Title: Pseudomonas aeruginosa PAO1 wild type and lon transposon mutant proteomes after translation shut-off with spectinomycin

Lon is an ATP-dependent cytoplasmic protease that degrades misfolded proteins and selected regulatory proteins; in Pseudomonas aeruginosa its loss impairs motility, virulence and biofilm formation. Wild-type PAO1 and a strain with a transposon insertion in lon were grown to exponential phase in LB. Protein synthesis was then blocked with spectinomycin, and cells were sampled at 0, 30 and 60 minutes. Proteins that fall after the block are being degraded, so comparing the strains over time points to proteins whose turnover depends on Lon.

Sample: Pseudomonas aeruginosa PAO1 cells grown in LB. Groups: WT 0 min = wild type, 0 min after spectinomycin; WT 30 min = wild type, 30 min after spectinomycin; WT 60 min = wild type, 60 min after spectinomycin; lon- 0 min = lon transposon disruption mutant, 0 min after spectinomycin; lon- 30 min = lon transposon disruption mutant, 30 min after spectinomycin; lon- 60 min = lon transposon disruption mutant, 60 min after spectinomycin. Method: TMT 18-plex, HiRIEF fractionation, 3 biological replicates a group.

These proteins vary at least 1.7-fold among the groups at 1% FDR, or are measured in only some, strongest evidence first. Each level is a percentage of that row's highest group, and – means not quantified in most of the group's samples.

gene name	accession	description	WT 0 min	WT 30 min	WT 60 min	lon- 0 min	lon- 30 min	lon- 60 min
PA0805	Q9I5D3	DUF3509 domain-containing protein	18	45	68	22	67	100
lasI	P33883	Acyl-homoserine-lactone synthase	45	36	33	97	100	89
PA1096	Q9I4N5	Flagellar protein FliT	77	23	19	100	42	36
glyA1	Q9HTE9	Serine hydroxymethyltransferase 1	8	9	8	100	33	75
PA5471	Q9HT99	3'-phosphate/5'-hydroxy nucleic acid ligase	25	80	100	37	81	90
PA3287	Q9HYV6	Putative ankyrin repeat protein PA3287	70	36	38	96	100	94
fptA	P42512	Fe(3+)-pyochelin receptor	100	62	55	27	24	24
PA0667	Q9I5Q4	LysM domain-containing protein	98	45	44	100	47	38
PA5401	Q9HTG3	ETF domain-containing protein	28	31	31	100	58	69
PA0549	Q9I5Y7	Uncharacterized protein	100	82	72	45	49	45
dgcA	Q9HTG6	DgcA, Dimethylglycine catabolism	30	29	27	100	58	70
PA4616	Q9HVH5	Probable c4-dicarboxylate-binding protein	100	98	84	49	49	46
gbcB	Q9HTF3	Glycine betaine monooxygenase reductase subunit	29	31	32	100	68	83
gbcA	Q9HTF4	Glycine betaine monooxygenase oxygenase subunit	24	25	27	100	46	73
mgtA	Q9HUY5	Magnesium-transporting ATPase, P-type 1	39	74	89	69	98	100
PA2762	Q9I081	Cupin_3 domain-containing protein	22	28	26	100	55	75
hupB	P05384	DNA-binding protein HU-beta	100	87	87	58	55	56
lon	Q9I2T9	Lon protease	100	87	74	54	50	50
PA1571	Q9I3E6	Multifunctional fatty acid oxidation complex subunit alpha	58	36	34	100	87	75
PA5470	Q9HTA0	Probable peptide chain release factor	47	100	96	47	81	89
coaX	Q9HWC1	Type III pantothenate kinase	73	100	61	36	55	69
PA5396	Q9HTG8	Membrane dipeptidase	35	36	38	100	67	86
PA1048	Q9I4S6	Probable outer membrane protein	92	64	54	100	63	55
flgL	Q9I4P2	Flagellar hook-associated protein type 3 FlgL	100	59	45	90	57	53
pilJ	P42257	Protein PilJ	96	100	96	58	57	55
PA1202	Q9I4D6	Probable hydrolase	46	57	52	83	100	96
chpA	Q9I696	Histidine kinase	89	99	100	59	57	57
PA1093	Q9I4N7	Flagellar protein FlaG	69	49	50	100	68	64
pqsL	Q9HWJ1	Probable FAD-dependent monooxygenase	57	62	57	100	77	87
soxA	Q9HTE6	Sarcosine oxidase alpha subunit	41	44	45	100	66	78
PA5139	Q9HU45	PBPb domain-containing protein	92	92	100	56	68	72
PA5376	Q9HTI8	Probable ATP-binding component of ABC transporter	52	54	48	100	74	77
PA4624	Q9HVG7	POTRA domain-containing protein	51	70	61	100	82	95
PA1939	Q9I2G5	AAA_15 domain-containing protein	60	52	51	100	74	69
fleR	Q9I4N3	Response regulator protein FleR	100	66	61	72	64	56

Lon protease is still detected in the mutant, at about half the wild-type level, as can happen when a transposon disrupts a gene without removing all of its coding sequence. The acyl-homoserine-lactone synthase LasI, a known Lon substrate in this species, is two to three times as high in the mutant at every time point. Enzymes of glycine betaine and dimethylglycine catabolism (GbcA, GbcB, DgcA, SoxA) peak in the mutant before the block, while the pyochelin receptor FptA is highest in the wild type.